Title: Protein levels across ten widely used human cell lines (1 to 208 of 2089)

Ten commonly used human cell lines were grown as whole-cell cultures and their proteomes compared by label-free mass spectrometry. The lines are A549 lung carcinoma, GAMG glioblastoma, HEK293 embryonic kidney, HepG2 hepatoma, Jurkat T-cell leukaemia, K562 erythroleukaemia, LNCaP prostate carcinoma, MCF7 breast carcinoma, RKO colon carcinoma and U2OS osteosarcoma. Most were grown in DMEM, while Jurkat and LNCaP were grown in RPMI, both with fetal bovine serum.

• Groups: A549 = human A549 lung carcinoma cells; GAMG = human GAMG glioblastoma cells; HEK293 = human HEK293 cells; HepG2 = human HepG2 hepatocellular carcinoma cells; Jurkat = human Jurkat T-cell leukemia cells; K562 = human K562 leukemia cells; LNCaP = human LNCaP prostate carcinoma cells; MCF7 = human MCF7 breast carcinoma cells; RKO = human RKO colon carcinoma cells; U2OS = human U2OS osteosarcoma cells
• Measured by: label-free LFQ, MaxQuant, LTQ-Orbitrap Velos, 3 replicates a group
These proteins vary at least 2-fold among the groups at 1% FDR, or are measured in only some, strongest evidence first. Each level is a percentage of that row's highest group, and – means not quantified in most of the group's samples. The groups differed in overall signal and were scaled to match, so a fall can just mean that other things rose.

Symbol	Protein	A549	GAMG	HEK293	HepG2	Jurkat	K562	LNCaP	MCF7	RKO	U2OS
PTPRC	Receptor-type tyrosine-protein phosphatase C	<1	<1	<1	<1	100	20	<1	<1	<1	<1
AKR1C3	Aldo-keto reductase family 1 member C3	100	3	<1	82	<1	3	<1	<1	<1	<1
CKB	Creatine kinase B-type	<1	<1	100	8	<1	25	37	<1	<1	5
IGF2BP1	Insulin-like growth factor 2 mRNA-binding protein 1	41	1	37	100	26	96	<1	<1	<1	<1
UCHL1	Ubiquitin carboxyl-terminal hydrolase isozyme L1	100	67	89	<1	<1	<1	<1	<1	<1	<1
ALDH3A1	Aldehyde dehydrogenase, dimeric NADP-preferring	100	<1	<1	<1	<1	<1	<1	<1	<1	<1
AKR1B10	Aldo-keto reductase family 1 member B10	100	2	<1	14	<1	<1	<1	<1	<1	<1
SPTA1	Spectrin alpha chain, erythrocytic 1	<1	<1	<1	<1	<1	100	<1	<1	<1	<1
H1-5	Histone H1.5	2	75	<1	7	100	<1	60	65	<1	<1
SULT2A1	Sulfotransferase 2A1	<1	<1	<1	100	<1	–	<1	<1	<1	<1
IFI16	Gamma-interferon-inducible protein 16	<1	22	<1	<1	100	<1	<1	<1	57	11
AKR1C2	Aldo-keto reductase family 1 member C2	100	3	<1	50	<1	<1	<1	<1	<1	<1
HGD	Homogentisate 1,2-dioxygenase	16	<1	<1	100	<1	<1	<1	<1	<1	<1
VIL1	Villin-1	<1	<1	<1	100	<1	<1	<1	<1	<1	<1
MYO1G	Unconventional myosin-Ig	<1	<1	<1	<1	100	<1	<1	<1	<1	<1
ANXA1	Annexin A1	100	58	4	<1	18	26	<1	<1	3	22
TGM2	Protein-glutamine gamma-glutamyltransferase 2	100	26	<1	16	<1	7	<1	<1	<1	8
VIM	Vimentin	71	100	51	<1	15	35	<1	<1	<1	27
CALD1	Caldesmon	51	100	19	15	<1	<1	9	<1	<1	29
KYNU	Kynureninase	100	5	<1	25	<1	<1	<1	29	<1	<1
ACSL5	Long-chain-fatty-acid--CoA ligase 5	<1	<1	<1	100	<1	<1	<1	<1	<1	<1
DPP4	Dipeptidyl peptidase 4	<1	<1	<1	100	<1	<1	<1	<1	<1	<1
ALDH1A2	Retinal dehydrogenase 2	<1	<1	22	<1	<1	100	<1	<1	<1	<1
FBXO2	F-box only protein 2	<1	3	<1	100	<1	<1	<1	<1	<1	<1
ABAT	4-aminobutyrate aminotransferase, mitochondrial	<1	<1	<1	100	1	<1	18	23	1	1
ALDH1A1	Aldehyde dehydrogenase 1A1	100	<1	<1	26	<1	3	<1	<1	<1	<1
FABP1	Fatty acid-binding protein, liver	–	–	<1	100	<1	<1	<1	<1	–	<1
ACSS1	Acetyl-coenzyme A synthetase 2-like, mitochondrial	3	1	4	100	37	<1	<1	<1	2	<1
COL6A3	Collagen alpha-3(VI) chain	<1	100	<1	<1	<1	<1	<1	<1	<1	<1
AKR1B1	Aldo-keto reductase family 1 member B1	100	41	19	51	12	<1	<1	<1	<1	6
ALDH1A3	Retinaldehyde dehydrogenase 3	<1	100	<1	<1	<1	<1	2	<1	<1	<1
FBP1	Fructose-1,6-bisphosphatase 1	<1	<1	<1	<1	<1	<1	<1	100	<1	<1
ACAP1	Arf-GAP with coiled-coil, ANK repeat and PH domain-containing protein 1	<1	<1	<1	<1	100	<1	<1	<1	<1	<1
ANK1	Ankyrin-1	2	<1	<1	<1	<1	100	<1	<1	<1	<1
SERPINA3	Alpha-1-antichymotrypsin	<1	<1	<1	100	<1	<1	<1	<1	<1	<1
DYSF	Dysferlin	<1	29	<1	<1	<1	100	<1	<1	<1	26
SPARC	SPARC	<1	100	<1	<1	<1	<1	<1	<1	<1	67
FHL1	Four and a half LIM domains protein 1	5	20	100	<1	27	<1	<1	<1	<1	20
PTGR1	Prostaglandin reductase 1	100	75	41	9	<1	<1	47	22	59	39
AKAP12	A-kinase anchor protein 12	82	100	41	<1	<1	<1	<1	<1	10	20
EDIL3	EGF-like repeat and discoidin I-like domain-containing protein 3	<1	100	<1	<1	<1	<1	<1	<1	<1	8
TNS3	Tensin-3	100	53	<1	47	<1	<1	<1	2	1	23
EGFR	Epidermal growth factor receptor	100	86	1	29	<1	<1	30	<1	<1	<1
FLNC	Filamin-C	<1	24	12	<1	<1	68	<1	<1	<1	100
GLUL	Glutamine synthetase	<1	5	27	37	100	9	13	2	12	<1
PSMB8	Proteasome subunit beta type-8	2	44	<1	14	100	<1	<1	<1	<1	18
NEFM	Neurofilament medium polypeptide	<1	<1	100	<1	<1	<1	<1	<1	<1	<1
PDLIM4	PDZ and LIM domain protein 4	<1	100	<1	<1	<1	<1	<1	<1	<1	97
GSTP1	Glutathione S-transferase P	81	97	44	<1	100	62	1	<1	39	37
GRAP2	GRB2-related adapter protein 2	–	<1	<1	<1	100	<1	<1	<1	<1	<1
RP11-49N14.8-004	S100 calcium binding protein A2	<1	2	<1	<1	<1	<1	<1	<1	100	26
MAP1B	Microtubule-associated protein 1B	88	100	44	6	2	21	56	<1	1	41
ANXA8	Annexin A8	74	100	<1	<1	<1	<1	<1	<1	<1	5
ME1	NADP-dependent malic enzyme	100	49	22	<1	<1	20	36	41	<1	<1
ANXA3	Annexin A3	100	<1	7	8	4	<1	<1	8	<1	42
NES	Nestin	<1	<1	<1	<1	<1	<1	<1	<1	<1	100
ACSS3	Acyl-CoA synthetase short-chain family member 3, mitochondrial	<1	<1	<1	100	<1	<1	<1	<1	<1	<1
SERPINH1	Serpin H1	39	6	41	81	8	50	<1	72	61	100
PREX1	Phosphatidylinositol 3,4,5-trisphosphate-dependent Rac exchanger 1 protein	<1	<1	<1	<1	<1	<1	<1	100	<1	<1
TMSB4X	Thymosin beta-4	78	63	17	<1	70	100	<1	4	<1	65
DOCK2	Dedicator of cytokinesis protein 2	<1	<1	<1	<1	100	<1	<1	<1	<1	<1
RAC2	Ras-related C3 botulinum toxin substrate 2	–	–	<1	–	100	<1	–	<1	–	<1
LCK	Tyrosine-protein kinase Lck	<1	<1	<1	<1	100	<1	<1	<1	<1	<1
ALDH7A1	Alpha-aminoadipic semialdehyde dehydrogenase	66	61	42	100	<1	<1	<1	20	45	35
MYOF	Myoferlin	100	85	<1	<1	<1	<1	<1	13	<1	5
RBP1	Retinol-binding protein 1	<1	<1	12	<1	–	<1	<1	<1	–	100
EHD2	EH domain-containing protein 2	20	100	<1	<1	<1	2	<1	<1	<1	3
ITGA3	Integrin alpha-3	50	100	<1	<1	<1	<1	1	8	<1	16
MVP	Major vault protein	55	100	1	16	<1	<1	<1	2	4	46
MTAP	S-methyl-5'-thioadenosine phosphorylase	<1	43	21	61	<1	<1	35	<1	100	15
EPB41L3	Band 4.1-like protein 3	<1	81	43	<1	<1	<1	<1	<1	<1	100
ANPEP	Aminopeptidase N	3	<1	<1	100	<1	<1	<1	<1	<1	<1
BCAT1	Branched-chain-amino-acid aminotransferase, cytosolic	<1	<1	42	100	26	44	<1	<1	<1	54
AHNAK2	Protein AHNAK2	100	80	<1	<1	<1	<1	<1	<1	1	51
ISYNA1	Inositol-3-phosphate synthase 1	3	<1	51	66	<1	100	2	35	<1	<1
KRT18	Keratin, type I cytoskeletal 18	100	2	5	52	<1	12	19	48	<1	5
IRS4	Insulin receptor substrate 4	<1	<1	100	<1	<1	<1	<1	<1	<1	<1
LDHB	L-lactate dehydrogenase B chain	100	58	73	1	79	74	33	<1	47	41
CAVIN1	Caveolae-associated protein 1	100	80	<1	<1	<1	6	<1	<1	<1	17
C3	Complement C3	<1	<1	<1	100	6	2	<1	<1	<1	<1
PIPOX	Peroxisomal sarcosine oxidase	<1	–	<1	100	–	<1	<1	<1	<1	<1
HLA-A	HLA class I histocompatibility antigen, A alpha chain	11	100	4	20	22	<1	2	4	7	4
STOM	Stomatin	10	10	1	100	<1	1	<1	6	<1	2
SAMSN1	SAM domain-containing protein SAMSN-1	<1	<1	<1	<1	<1	100	<1	<1	–	<1
TYMS	Thymidylate synthase	19	33	39	1	80	74	<1	31	2	100
IQGAP2	Ras GTPase-activating-like protein IQGAP2	12	4	8	100	57	51	46	<1	<1	<1
PHLDB2	Pleckstrin homology-like domain family B member 2	32	100	3	1	<1	<1	1	3	<1	75
AASS	Alpha-aminoadipic semialdehyde synthase, mitochondrial	<1	25	68	48	21	<1	42	<1	100	2
NNT	NAD(P) transhydrogenase, mitochondrial	38	57	62	69	100	44	<1	36	<1	69
PLOD2	Procollagen-lysine,2-oxoglutarate 5-dioxygenase 2	90	100	27	69	<1	<1	2	9	<1	34
LYZ	Lysozyme C	<1	<1	<1	100	<1	<1	<1	<1	<1	<1
HPD	4-hydroxyphenylpyruvate dioxygenase	<1	<1	<1	100	<1	<1	<1	<1	<1	<1
MAP1A	Microtubule-associated protein 1A	<1	2	<1	<1	100	22	<1	<1	<1	76
L1CAM	Neural cell adhesion molecule L1	<1	100	<1	<1	<1	<1	<1	8	<1	3
TRIP6	Thyroid receptor-interacting protein 6	5	26	17	<1	<1	36	<1	100	30	6
NCKAP1L	Nck-associated protein 1-like	<1	<1	<1	<1	100	<1	<1	<1	<1	<1
ASS1	Argininosuccinate synthase	2	1	10	25	38	<1	33	100	19	32
HMOX1	Heme oxygenase 1	100	29	<1	19	<1	<1	2	1	37	9
FADS2	Acyl-CoA 6-desaturase	100	82	10	2	20	<1	17	<1	<1	34
IFIT1	Antiviral innate immune response effector IFIT1	<1	100	–	<1	<1	<1	<1	<1	<1	<1
VAV1	Proto-oncogene vav	–	<1	<1	<1	100	<1	<1	<1	<1	<1
CPVL	Probable serine carboxypeptidase CPVL	<1	<1	43	100	3	<1	–	<1	1	<1
ARHGAP15	Rho GTPase-activating protein 15	–	<1	<1	<1	100	<1	<1	<1	<1	<1
S100A4	Protein S100-A4	100	<1	<1	<1	–	–	<1	<1	<1	<1
UPP1	Uridine phosphorylase 1	<1	<1	<1	<1	<1	<1	<1	<1	100	5
LGALS3BP	Galectin-3-binding protein	13	82	25	100	14	<1	<1	8	<1	20
MAT1A	S-adenosylmethionine synthase isoform type-1	<1	<1	<1	100	<1	–	–	<1	<1	<1
EPPK1	Epiplakin	<1	2	26	15	<1	2	29	100	<1	<1
CBS	Cystathionine beta-synthase	1	<1	57	35	2	100	55	57	<1	22
FMNL1	Formin-like protein 1	31	36	<1	1	100	<1	<1	<1	2	4
ERAP2	Endoplasmic reticulum aminopeptidase 2	1	100	<1	4	54	<1	<1	<1	5	<1
CLGN	Calmegin	14	1	11	42	10	<1	100	<1	<1	1
SELENBP1	Methanethiol oxidase	4	<1	5	19	<1	10	100	5	<1	<1
ITGA4	Integrin alpha-4	<1	<1	2	<1	100	<1	<1	<1	–	<1
HSPA2	Heat shock-related 70 kDa protein 2	100	2	1	<1	<1	<1	<1	6	<1	<1
ANK3	Ankyrin-3	1	<1	20	<1	<1	7	100	7	<1	<1
ARHGEF6	Rho guanine nucleotide exchange factor 6	<1	<1	<1	<1	100	<1	<1	<1	<1	<1
ANXA4	Annexin A4	100	19	2	19	2	<1	5	5	5	2
ENPP1	Ectonucleotide pyrophosphatase/phosphodiesterase family member 1	<1	11	6	100	<1	–	4	4	<1	<1
ALDH2	Aldehyde dehydrogenase, mitochondrial	41	10	17	100	1	18	49	<1	42	13
STEAP1	STEAP1 protein	4	<1	<1	<1	<1	<1	100	<1	<1	<1
SULT1A1	Sulfotransferase 1A1	<1	2	26	100	<1	<1	22	23	<1	25
CKAP4	Cytoskeleton-associated protein 4	35	43	16	100	3	<1	39	12	13	32
MLPH	Melanophilin	68	25	<1	<1	<1	–	3	100	–	<1
ATP2A3	Sarcoplasmic/endoplasmic reticulum calcium ATPase 3	<1	<1	<1	<1	100	18	<1	51	<1	<1
PEG3	Paternally-expressed gene 3 protein	<1	<1	<1	100	<1	–	<1	<1	<1	–
PLS3	Plastin-3	100	73	94	38	1	<1	8	43	14	36
ADH6	Alcohol dehydrogenase 6	<1	<1	<1	100	<1	–	<1	–	<1	<1
PTPN6	Tyrosine-protein phosphatase non-receptor type 6	10	<1	4	3	100	<1	20	13	<1	<1
ALCAM	CD166 antigen	63	48	13	38	5	<1	52	8	3	100
CTNNB1	Catenin beta-1	39	34	9	79	2	<1	100	45	2	19
THEMIS	Protein THEMIS	–	<1	<1	<1	100	–	<1	<1	–	<1
SLC44A2	Choline transporter-like protein 2	<1	4	2	2	7	1	60	100	1	2
PALLD	Palladin	35	35	2	<1	3	<1	2	1	2	100
ACSM3	Acyl-coenzyme A synthetase ACSM3, mitochondrial	<1	<1	<1	25	–	47	100	<1	<1	1
FKBP10	Peptidyl-prolyl cis-trans isomerase FKBP10	57	47	56	40	<1	2	100	97	62	50
RASAL3	RAS protein activator like-3	<1	–	<1	–	100	<1	<1	<1	<1	<1
CRAT	Carnitine O-acetyltransferase	14	62	6	45	14	<1	60	1	100	<1
PALM2AKAP2	PALM2-AKAP2 fusion protein	17	100	50	4	14	2	<1	<1	6	99
PAH	Phenylalanine-4-hydroxylase	<1	<1	–	100	<1	<1	<1	<1	–	<1
HMGCS2	Hydroxymethylglutaryl-CoA synthase, mitochondrial	<1	<1	<1	<1	<1	<1	100	<1	<1	<1
COL6A1	Collagen alpha-1(VI) chain	<1	100	6	<1	<1	–	5	<1	<1	7
FSCN1	Fascin	63	26	23	34	1	100	3	5	55	60
FHL2	Four and a half LIM domains protein 2	24	93	8	<1	<1	3	<1	<1	99	100
MSH6	DNA mismatch repair protein Msh6	100	26	85	32	3	71	1	38	24	59
FABP5	Fatty acid-binding protein 5	100	<1	82	49	84	39	<1	20	50	68
CRYL1	Lambda-crystallin homolog	1	2	<1	100	18	–	34	5	11	2
FERMT2	Fermitin family homolog 2	79	31	38	53	9	<1	17	31	6	100
SLC7A5	Large neutral amino acids transporter small subunit 1	61	6	<1	18	11	<1	<1	100	10	29
DPYSL3	Dihydropyrimidinase-related protein 3	18	100	43	21	11	1	4	2	2	46
CES2	Cocaine esterase	<1	<1	1	100	<1	<1	4	<1	1	<1
GNAO1	Guanine nucleotide-binding protein G(o) subunit alpha	<1	100	6	<1	8	<1	<1	<1	<1	13
SYNPO	Synaptopodin	7	100	<1	<1	<1	<1	1	<1	1	56
MSH2	DNA mismatch repair protein Msh2	43	32	73	33	1	100	<1	58	25	71
CAPN2	Calpain-2 catalytic subunit	100	61	27	11	2	11	6	4	76	79
SNTB1	Beta-1-syntrophin	<1	1	<1	100	<1	<1	<1	<1	<1	<1
ANXA2/ANXA2P2	Annexin A2	100	34	6	1	5	8	<1	4	4	7
H1-0	Histone H1.0	24	2	32	65	13	<1	77	27	29	100
GSDME	Gasdermin-E	37	100	3	24	8	<1	1	<1	2	59
GPRC5A	Retinoic acid-induced protein 3	100	39	1	2	2	1	<1	29	2	11
SLC4A4	Electrogenic sodium bicarbonate cotransporter 1	<1	<1	<1	<1	<1	<1	100	<1	<1	<1
C4A	Complement C4-A	<1	<1	<1	100	<1	<1	<1	<1	<1	<1
PRKCA	Protein kinase C alpha type	25	35	100	16	90	17	<1	<1	1	14
MYO1C	Unconventional myosin-Ic	84	100	16	25	1	6	61	57	19	81
OXCT1	Succinyl-CoA:3-ketoacid coenzyme A transferase 1, mitochondrial	4	37	18	1	65	18	100	<1	55	13
PTK7	Inactive tyrosine-protein kinase 7	<1	100	28	63	21	16	13	4	7	56
PKP3	Plakophilin-3	31	2	15	4	4	54	71	100	1	<1
SQOR	Sulfide:quinone oxidoreductase, mitochondrial	100	75	2	65	93	2	34	26	22	1
MAN2B2	Epididymis-specific alpha-mannosidase	1	100	<1	12	5	<1	43	1	3	2
NT5E	5'-nucleotidase	8	60	<1	100	<1	<1	<1	1	<1	2
SEPTIN10	Septin-10	16	41	8	3	<1	–	<1	2	5	100
ADH4	All-trans-retinol dehydrogenase [NAD(+)] ADH4	<1	1	<1	100	<1	<1	<1	<1	<1	<1
IVD	Isovaleryl-CoA dehydrogenase, mitochondrial	2	13	10	24	13	<1	100	10	19	5
SPATS2L	SPATS2-like protein	25	24	4	100	<1	1	3	19	2	55
GSTA1/GSTA2	Glutathione S-transferase A1	<1	<1	<1	100	<1	<1	<1	<1	<1	<1
THY1	Thy-1 membrane glycoprotein	<1	100	<1	–	5	–	<1	–	–	7
MICAL2	[F-actin]-monooxygenase MICAL2	47	75	1	<1	2	2	2	<1	5	100
DOCK10	Dedicator of cytokinesis protein 10	15	100	<1	<1	46	<1	<1	<1	<1	7
CLIC2	Chloride intracellular channel protein 2	–	<1	<1	<1	<1	100	<1	<1	<1	4
LAMC1	Laminin subunit gamma-1	35	78	7	100	<1	<1	15	7	4	28
CMBL	Carboxymethylenebutenolidase homolog	2	8	28	74	<1	100	23	<1	24	6
ITGB2	Integrin beta-2	<1	<1	<1	<1	100	–	<1	<1	–	<1
CPS1	Carbamoyl-phosphate synthase [ammonia], mitochondrial	100	3	12	29	1	<1	6	2	3	15
GRHL2	Grainyhead-like protein 2 homolog	<1	1	<1	<1	<1	2	95	100	–	<1
MGMT	Methylated-DNA--protein-cysteine methyltransferase	4	1	<1	2	69	1	61	100	30	2
RDX	Radixin	100	63	48	30	6	30	48	91	1	50
JUP	cDNA FLJ60424, highly similar to Junction plakoglobin	43	11	3	100	1	5	28	98	<1	8
CPT1A	Carnitine O-palmitoyltransferase 1, liver isoform	50	39	2	100	77	3	94	89	14	1
QPRT	Nicotinate-nucleotide pyrophosphorylase [carboxylating]	–	<1	1	100	5	11	<1	21	<1	9
ARFGEF3	Brefeldin A-inhibited guanine nucleotide-exchange protein 3	<1	2	2	2	2	<1	100	49	18	4
TPX2	Targeting protein for Xklp2	59	24	48	10	35	100	1	66	9	75
ABCC2	ATP-binding cassette sub-family C member 2	100	<1	<1	18	–	–	<1	<1	1	<1
FN1	Fibronectin	6	12	4	100	55	75	20	1	<1	17
OPLAH	5-oxoprolinase	<1	<1	<1	28	9	7	38	3	100	4
CDH2	Cadherin-2	21	100	5	43	2	1	<1	<1	<1	65
SAMD9	Sterile alpha motif domain-containing protein 9	3	100	<1	<1	60	<1	<1	<1	8	15
CDKN2A/CDKN2B	Cyclin-dependent kinase inhibitor 2A	–	–	100	29	–	–	13	<1	2	1
SH3KBP1	SH3 domain-containing kinase-binding protein 1	43	100	4	7	81	1	2	15	1	99
LIMCH1	LIM and calponin homology domains-containing protein 1	23	15	1	<1	1	<1	100	<1	<1	9
PPL	Periplakin	<1	<1	<1	28	<1	<1	<1	100	<1	<1
PYGL	Glycogen phosphorylase, liver form	32	44	72	100	4	9	2	57	43	35
MYO6	Unconventional myosin-VI	6	11	12	5	<1	5	100	12	2	8
CTBP2	C-terminal-binding protein 2	30	26	100	<1	1	1	52	55	13	75
STARD10	START domain-containing protein 10	<1	<1	<1	100	1	<1	6	89	<1	<1
ADA	Adenosine deaminase	2	2	2	<1	100	1	1	4	2	2
PHYHIPL	Phytanoyl-CoA hydroxylase-interacting protein-like	<1	<1	<1	100	<1	<1	<1	<1	<1	<1
NLRP2	NACHT, LRR and PYD domains-containing protein 2	100	<1	<1	<1	<1	13	9	<1	<1	28
SLC16A3	Monocarboxylate transporter 4	<1	100	<1	62	2	–	7	<1	5	<1

Lineage markers sort as expected. The leukocyte phosphatase PTPRC and myosin MYO1G are highest in Jurkat, erythroid spectrin SPTA1 in K562, and liver proteins such as FABP1, SULT2A1, HGD and villin in HepG2. The aldo-keto reductases AKR1C2, AKR1C3 and AKR1B10 and ALDH3A1 are highest in A549, consistent with the constitutively active NRF2 antioxidant response of that line, and vimentin is lowest in HepG2, LNCaP, MCF7 and RKO.